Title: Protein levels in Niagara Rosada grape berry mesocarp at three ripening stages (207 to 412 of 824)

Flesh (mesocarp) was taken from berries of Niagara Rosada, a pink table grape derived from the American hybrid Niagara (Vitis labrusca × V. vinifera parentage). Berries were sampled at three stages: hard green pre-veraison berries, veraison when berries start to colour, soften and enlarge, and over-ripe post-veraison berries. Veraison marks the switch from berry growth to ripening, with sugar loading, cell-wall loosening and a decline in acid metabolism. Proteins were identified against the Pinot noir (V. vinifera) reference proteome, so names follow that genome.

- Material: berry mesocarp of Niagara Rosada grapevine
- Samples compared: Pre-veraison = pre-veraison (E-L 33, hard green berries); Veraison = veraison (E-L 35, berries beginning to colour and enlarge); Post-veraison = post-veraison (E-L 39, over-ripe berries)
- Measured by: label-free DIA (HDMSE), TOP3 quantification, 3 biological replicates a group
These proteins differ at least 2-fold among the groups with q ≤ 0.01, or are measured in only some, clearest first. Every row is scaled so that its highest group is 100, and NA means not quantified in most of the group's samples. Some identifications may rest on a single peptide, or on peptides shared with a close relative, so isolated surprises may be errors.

gene name	accession	name	Pre-veraison	Veraison	Post-veraison
VIT_12s0057g00670	F6HHM5	HATPase_c domain-containing protein	100	44	12
VIT_11s0118g00590	D7T4Z4	Transmembrane protein	13	42	100
VIT_01s0127g00260	D7TDJ3	ATP citrate synthase	100	26	17
VIT_09s0002g03930	D7U0E8	RuBisCO large subunit-binding protein subunit beta, chloroplastic	100	21	18
VIT_13s0084g00820	F6HVD5	Peptidase A1 domain-containing protein	100	20	18
VIT_14s0083g00110	D7SMQ9	Allene-oxide cyclase	100	36	13
VIT_19s0014g00160	A5C4U9	Chlorophyll a-b binding protein, chloroplastic	100	14	NA
VIT_08s0040g00470	A5B473	Calmodulin	24	71	100
VIT_14s0068g00720	D7SVE1	Ribonuclease	100	26	13
VIT_12s0028g00930	E0CU14	Glutathione transferase	19	82	100
VIT_01s0026g00570	D7TNN1	Bet_v_1 domain-containing protein	100	11	7
VIT_01s0011g01570	D7T9L8	Coatomer subunit delta	100	80	20
VIT_07s0104g01800	D7TP00	Glutathione transferase	100	21	24
VIT_01s0010g02670	D7TAP7	3-oxoacyl-[acyl-carrier-protein] reductase	100	23	21
VIT_08s0007g00840	D7THJ7	ATPase_AAA_core domain-containing protein	100	25	21
VIT_18s0001g13230	E0CPF1	Beta-galactosidase	100	21	15
VIT_00s0771g00020	F6HJT8	Uncharacterized protein	100	15	NA
psbC	Q0ZJ24	Photosystem II CP43 reaction center protein	98	100	23
VIT_18s0001g12780	E0CQF4	Ornithine carbamoyltransferase	100	31	21
VIT_01s0150g00190	D7TFJ4	Transaldolase	100	25	23
VIT_03s0088g00380	F6HBQ3	Tubulin alpha chain	100	29	19
VIT_03s0038g02830	D7U509	Importin N-terminal domain-containing protein	22	83	100
VIT_18s0122g01440	F6I6S6	Acyl-activating enzyme 1, peroxisomal	13	90	100
VIT_18s0001g03230	F6H0T0	N-acyl-L-amino-acid amidohydrolase	21	100	78
VIT_06s0061g00750	D7SNA2	Superoxide dismutase	100	14	14
VIT_02s0025g03100	D7TVV9	PKS_ER domain-containing protein	21	66	100
VIT_01s0011g04140	F6HEU9	PB1 domain-containing protein	23	83	100
VIT_18s0001g10780	A5B894	Succinate dehydrogenase subunit 5, mitochondrial	21	23	100
VIT_19s0014g02880	F6H255	Cellulase domain-containing protein	14	52	100
VIT_17s0000g00580	A5BNP0	Calmodulin	23	68	100
VIT_18s0076g00360	D7SSC2	Serine decarboxylase	100	24	18
VIT_06s0061g00620	F6GW90	Salutaridine reductase	100	17	NA
VIT_09s0002g06660	D7U112	RNA helicase	100	16	NA
VIT_14s0066g00140	F6HUS8	RRM domain-containing protein	100	23	25
VIT_01s0011g00160	F6HEZ8	UDP-arabinopyranose mutase	100	17	25
VIT_15s0048g02580	D7U830	Pyruvate dehydrogenase E1 component subunit alpha	100	16	NA
VIT_12s0055g01110	A5ASW8	Chlorophyll a-b binding protein, chloroplastic	100	81	24
VIT_16s0022g01690	D7T232	PHB domain-containing protein	17	29	100
VIT_08s0007g08310	F6HL03	Galactinol--sucrose galactosyltransferase	21	100	19
VIT_07s0031g03220	F6H4J1	Patellin-3	100	38	22
VIT_05s0062g00220	F6I4C7	Protein TIC 22-like, chloroplastic	10	17	100
VIT_16s0050g02450	A5APR3	UBA domain-containing protein	21	81	100
VIT_01s0010g01840	D7TAG7	GRAM domain-containing protein	16	53	100
VIT_04s0023g03010	F6GWQ0	Fructose-bisphosphate aldolase	100	22	21
PIP2	A3FA68	Aquaporin PIP23	16	72	100
VIT_10s0003g01360	F6HMA2	Oryzain alpha chain	14	88	100
VIT_04s0023g00730	D7SPN2	Peptidase A1 domain-containing protein	19	50	100
VIT_08s0217g00100	F6GY71	Pyruvate decarboxylase	26	100	98
VIT_02s0025g05140	A5ADV7	ATP-dependent Clp protease proteolytic subunit	100	43	21
VIT_04s0023g00590	F6GX20	4-hydroxy-4-methyl-2-oxoglutarate aldolase	27	75	100
VIT_06s0004g00040	F6GUS0	Transcription factor Pur-alpha 1	100	26	19
VIT_09s0002g00340	F6HXL0	Alanine transaminase	24	74	100
VIT_14s0030g01720	F6HTT7	ChrR-like cupin domain-containing protein	27	97	100
VIT_03s0038g02500	A5C7K8	SKP1-like protein	22	49	100
VIT_19s0014g04660	A5AS18	NAD(P)H dehydrogenase (quinone)	23	87	100
VIT_19s0014g01520	F6H2P8	DJ-1/PfpI domain-containing protein	20	100	99
VIT_17s0000g04540	F6GTG3	Phosphopyruvate hydratase	100	42	22
VIT_13s0064g00170	F6HBE6	Ribosomal protein	100	16	NA
VIT_07s0005g00170	F6HZ34	Stress-related protein	NA	23	100
VIT_11s0016g02170	F6HGW0	CAF1C_H4-bd domain-containing protein	100	24	15
VIT_14s0060g02410	D7U9T2	ACB domain-containing protein	100	29	17
VIT_18s0001g05810	B2LXS2	Mitochondrial cytochrome c	19	86	100
VIT_17s0000g03570	D7SJ02	Small nuclear ribonucleoprotein E	100	30	15
VIT_17s0000g03310	F6GTP0	Stromal 70 kDa heat shock-related protein, chloroplastic	100	27	23
VIT_05s0029g00440	A5C101	RRM domain-containing protein	100	25	17
VIT_05s0020g02310	F6HDJ6	Pyruvate, phosphate dikinase	17	75	100
VIT_00s0733g00010	F6I2F8	ATP synthase subunit alpha, mitochondrial	24	100	31
VIT_08s0040g03100	D7TQB0	GST N-terminal domain-containing protein	28	69	100
VIT_03s0063g01110	F6HQF0	Semialdhyde_dh domain-containing protein	100	27	21
VIT_19s0015g00920	A5APB9	Heterogeneous nuclear ribonucleoprotein 27C	100	15	NA
VIT_07s0104g00410	D7TPC1	DLH domain-containing protein	100	24	33
VIT_09s0002g08480	D7TZC8	PKS_ER domain-containing protein	19	58	100
VIT_03s0063g02420	A5BFL3	Ras-related protein Rab7	25	42	100
VIT_14s0171g00490	D7UBH2	Glucose-6-phosphate 1-dehydrogenase	100	21	28
VIT_02s0025g03540	F6HUC8	Tubulin beta chain	34	23	100
VIT_14s0068g01960	F6H3X4	Acetolactate synthase	100	17	NA
VIT_00s0203g00140	F6I742	PB1 domain-containing protein	100	35	14
VIT_17s0000g06280	F6GT73	Geranylgeranyl diphosphate reductase	100	20	NA
VIT_03s0180g00070	A5B427	Cyclase-like protein 2	100	51	25
VIT_12s0178g00200	F6HJM9	Actin-101	23	31	100
VIT_08s0007g02190	F6HKS7	Chlorophyll a-b binding protein, chloroplastic	100	77	26
VIT_03s0180g00010	F6I5Z3	Cysteine protease	25	79	100
VIT_09s0002g00610	F6HXP6	40S ribosomal protein SA	100	47	26
VIT_12s0028g02340	A5AGN5	Ketol-acid reductoisomerase	100	31	23
VIT_18s0001g01640	E0CR04	UTP-monosaccharide-1-phosphate uridylyltransferase	21	100	70
VIT_19s0085g00880	F6H9T6	Succinate-semialdehyde dehydrogenase	100	31	24
VIT_07s0031g00210	D7SVT7	Polyadenylate-binding protein	100	23	17
VIT_16s0098g00610	F6H7A7	SAM domain-containing protein	100	24	26
VIT_18s0001g01490	A5ASV7	GFO_IDH_MocA domain-containing protein	68	100	25
VIT_17s0000g04910	D7SIN7	beta-aspartyl-peptidase	22	91	100
VIT_11s0016g00290	F6HGZ1	Pectinesterase	100	20	15
VIT_13s0067g02640	D7T4E7	Alpha-galactosidase	18	77	100
PFK	D7STJ8	ATP-dependent 6-phosphofructokinase	28	88	100
VIT_09s0002g06120	D7U0X4	Lipoyl-binding domain-containing protein	100	21	NA
VIT_02s0012g02460	D7TTP3	Malic enzyme	29	100	28
VIT_04s0023g00760	D7SPN0	Biotin carboxyl carrier protein of acetyl-CoA carboxylase	100	50	26
VIT_06s0004g03140	D7SKV8	Isovaleryl-CoA dehydrogenase, mitochondrial	22	41	100
VIT_01s0026g02650	F6HPQ0	K Homology domain-containing protein	100	50	22
VIT_16s0050g00380	F6H6N2	Tubulin beta chain	100	25	48
VIT_18s0001g10040	A5B6Y0	Leucine-rich repeat-containing N-terminal plant-type domain-containing protein	100	36	20
VIT_18s0001g00760	E0CQV6	Plastocyanin	100	43	14
VIT_03s0088g01190	A5BEJ8	Malate dehydrogenase	100	20	NA
VIT_02s0025g01580	A5BGY1	UDP-glucose 4-epimerase	29	85	100
VIT_00s0391g00070	F6HJL1	Phospho-2-dehydro-3-deoxyheptonate aldolase	100	19	NA
VIT_19s0014g01890	F6H1Z5	PKS_ER domain-containing protein	23	100	88
VIT_11s0016g01070	A5CBB3	Thiol protease aleurain-like	27	74	100
VIT_17s0000g06450	F6GT65	Ribulose-phosphate 3-epimerase	100	30	18
VIT_12s0121g00230	F6I6R4	Fn3_like domain-containing protein	100	47	25
VIT_17s0000g05820	D7SIE6	UBC core domain-containing protein	22	60	100
VIT_13s0067g02060	D7T4I1	Lipoyl-binding domain-containing protein	100	25	23
VIT_04s0008g05120	D7SUR2	Abhydrolase_2 domain-containing protein	21	63	100
VIT_04s0008g02320	A5AHP0	Coatomer subunit beta	100	43	28
VIT_05s0049g01360	D7SZJ5	PAP_fibrillin domain-containing protein	23	25	100
VIT_02s0025g04610	F6HUI7	RmlD_sub_bind domain-containing protein	100	23	22
VIT_01s0011g02180	F6HF46	RRM domain-containing protein	100	25	15
VIT_13s0067g00180	D7T4T3	Lactamase_B domain-containing protein	26	59	100
VIT_14s0066g00180	D7TWF7	Ras-related protein RABB1b	23	34	100
VIT_06s0004g04510	A5C0Z3	Heat shock cognate 70 kDa protein	100	51	28
VIT_03s0097g00530	F6HW56	Heat shock 70 kDa protein, mitochondrial	100	50	24
VIT_17s0000g08070	D7SHU4	Aldedh domain-containing protein	100	53	25
VIT_07s0104g00440	D7TPB8	DLH domain-containing protein	22	24	100
VIT_05s0020g02240	D7T6M3	At4g15545-like C-terminal domain-containing protein	100	37	24
VIT_11s0016g01770	D7TCL2	Mitogen-activated protein kinase kinase 2	100	17	18
VIT_19s0014g04710	F6H2H2	MORF/ORRM1/DAG-like MORF domain-containing protein	100	NA	17
VIT_04s0023g00820	D7SPM6	ER membrane protein complex subunit 10	100	22	25
VIT_09s0002g00580	D7TZL8	GDSL esterase/lipase 1	NA	20	100
VIT_03s0038g02130	F6I111	Uncharacterized protein	100	29	25
VIT_11s0037g00330	D7U1C3	Nucleoid-associated protein, chloroplastic	100	20	45
VIT_19s0090g00380	A5BK29	Ubiquitin thioesterase OTU1	27	71	100
VIT_03s0063g01290	D7TPR3	Fe2OG dioxygenase domain-containing protein	23	100	100
VIT_14s0030g01560	F6HTU8	Cysteine synthase	32	77	100
VIT_08s0040g01870	A5C1K6	60S ribosomal protein L12	100	52	25
atpB	Q0ZJ13	ATP synthase subunit beta, chloroplastic	100	59	26
VIT_08s0007g07760	F6HL70	endo-polygalacturonase	NA	21	100
VIT_06s0004g01910	F6GU55	ADP/ATP translocase	100	25	30
VIT_06s0009g00980	F6HA78	Abhydrolase_3 domain-containing protein	20	100	57
VIT_19s0015g01010	D7UAM1	Farnesyl pyrophosphate synthase 1	100	34	25
VIT_00s0734g00030	F6HD87	Uncharacterized protein	100	22	NA
VIT_02s0241g00140	Q84U32	Putative serine/threonine kinase	100	23	33
VIT_10s0003g03830	D7TKA1	(S)-2-hydroxy-acid oxidase	100	21	30
VIT_00s0404g00080	A5BEL8	Vacuolar protein sorting-associated protein 28 homolog	26	63	100
VIT_19s0015g00530	F6I557	FAS1 domain-containing protein	100	22	48
VIT_15s0048g01390	F6I347	Abhydrolase_3 domain-containing protein	100	59	18
CxxS1	E0CT49	Thioredoxin h-type	19	63	100
VIT_16s0098g01570	E0CV74	ACB domain-containing protein	NA	26	100
VIT_07s0129g00490	F6HSV1	Subtilisin-like protease SBT1.7	30	100	17
VIT_04s0069g00300	F6H9E9	Uncharacterized protein	100	29	28
VIT_16s0100g00300	D7TMY3	PKS_ER domain-containing protein	29	86	100
VIT_19s0014g01570	A5ADJ5	RRM domain-containing protein	100	18	31
VIT_18s0001g00180	E0CQS1	Protein kinase domain-containing protein	28	50	100
VIT_00s0389g00020	F6HRJ2	ACOX domain-containing protein	100	37	23
VIT_04s0008g01750	D7STV9	KH type-2 domain-containing protein	100	39	26
VIT_05s0062g00840	A5C9K9	Ras-related protein RABA5e	27	73	100
VIT_01s0011g01420	D7T9N2	UDP-N-acetylglucosamine diphosphorylase 1	29	82	100
VIT_01s0011g02200	A5AP38	Glutamine synthetase	35	100	91
VIT_19s0090g00430	F6HEK2	Ubiquitin-like domain-containing protein	30	85	100
VIT_01s0127g00560	F6HHU9	protein-disulfide reductase	26	86	100
VIT_18s0122g00960	D7UDC9	Glyceraldehyde-3-phosphate dehydrogenase	100	39	28
VIT_00s1217g00010	D0VBC1	Phospho-2-dehydro-3-deoxyheptonate aldolase	100	NA	9
VIT_17s0000g02860	F6GTT4	Tr-type G domain-containing protein	100	73	28
VIT_01s0011g03450	F6HEX2	Alpha-xylosidase 1	100	77	29
VIT_16s0050g00850	F6H6J3	C2 domain-containing protein	100	73	31
VIT_18s0001g02260	E0CR38	Proteasome subunit beta	28	35	100
VIT_10s0003g01640	D7TJP7	NAD(P)-binding domain-containing protein	100	59	26
VIT_02s0025g00340	D7TV61	Pyr_redox_2 domain-containing protein	100	43	29
VIT_06s0004g07060	F6GUM1	E1 ubiquitin-activating enzyme	100	64	29
VIT_08s0058g00870	F6GXZ2	Protein LURP-one-related 15	28	74	100
VIT_17s0000g02450	F6GSK4	Tubulin beta chain	100	37	31
VIT_18s0001g14230	F6H088	Phosphotransferase	100	25	23
VIT_13s0019g00530	D7TLX6	40S ribosomal protein S15a	100	56	28
VIT_14s0030g02060	F6HTR8	Aldo_ket_red domain-containing protein	31	92	100
VIT_03s0038g03680	F6I0T0	Ubiquitin domain-containing protein DSK2b	24	72	100
VIT_06s0004g07380	F6GUI7	[Acyl-carrier-protein] S-malonyltransferase	100	22	15
VIT_18s0001g12290	E0CQ31	Outer envelope pore protein 24, chloroplastic	100	32	27
VIT_04s0008g05990	F6H3J8	Threonine synthase	100	42	30
VIT_06s0004g05230	F6GUY5	NAD(P)-bd_dom domain-containing protein	100	54	27
VIT_08s0007g02490	D7TH54	Thioredoxin-dependent peroxiredoxin	100	45	35
VIT_05s0020g03180	A5AEB4	Photosystem I reaction center subunit II, chloroplastic	100	54	29
VIT_04s0008g01910	F6H2S4	Ferredoxin-like protein	30	39	100
VIT_01s0026g01720	D7TND7	Single-stranded DNA-binding protein WHY1, chloroplastic	100	22	22
VIT_04s0043g00440	D7TDS1	Ribosomal_S7 domain-containing protein	100	37	29
VIT_17s0000g09690	D7SHF0	Protein-L-isoaspartate O-methyltransferase	33	78	100
VIT_00s1506g00010	D7U704	Uncharacterized protein	28	52	100
VIT_07s0005g03980	F6HZN8	RRM domain-containing protein	100	32	28
VIT_04s0008g07320	A5AUW4	Protein-serine/threonine phosphatase	32	100	100
VIT_08s0032g00470	D7U8L2	Beta-glucosidase BoGH3B	18	100	80
VIT_01s0127g00520	F6HHV2	protein-disulfide reductase	100	10	NA
VIT_18s0001g02740	E0CR63	Photosystem II 22 kDa protein, chloroplastic	100	31	29
VIT_19s0014g02840	E0CSL3	3-deoxy-manno-octulosonate cytidylyltransferase	33	85	100
VIT_16s0022g01440	F6HAM6	Transketolase	100	65	34
VIT_12s0142g00610	D7TMQ2	Citrate synthase	100	22	NA
VIT_18s0001g10170	A5B5N0	Polyadenylate-binding protein	100	60	30
VIT_16s0022g01460	A5AJ83	Ribosomal_S10 domain-containing protein	100	41	20
VIT_17s0000g08140	F6GSR8	Protein kinase domain-containing protein	31	100	95
VIT_00s0601g00030	A5C504	ADP-ribosylation factor-like protein 8a	24	41	100
VIT_00s0131g00250	F6HB48	Uncharacterized protein	33	75	100
VIT_18s0001g00470	E0CQT6	L-ascorbate oxidase-like	100	73	34
VIT_05s0020g00720	D7T684	Protein kinase domain-containing protein	100	41	23
VIT_04s0008g00490	A5AQ89	Profilin	33	100	87
VIT_18s0001g14860	F6GZT1	SKP1-like protein	32	59	100
VIT_00s0904g00010	F6H8B4	16 kDa subunit of oxygen evolving system of photosystem II	100	80	31
VIT_08s0007g01700	D7THC4	Mitochondrial uncoupling protein 1	100	10	32
VIT_17s0000g01690	F6GST3	Argininosuccinate synthase	100	30	27
VIT_19s0014g03660	F6H2E4	Chlorophyll a-b binding protein, chloroplastic	100	49	33
VIT_12s0035g01160	F6HK37	Leucine--tRNA ligase	100	57	31
VIT_07s0005g04970	A5ASQ0	NADH dehydrogenase [ubiquinone] 1 alpha subcomplex subunit 13	100	62	29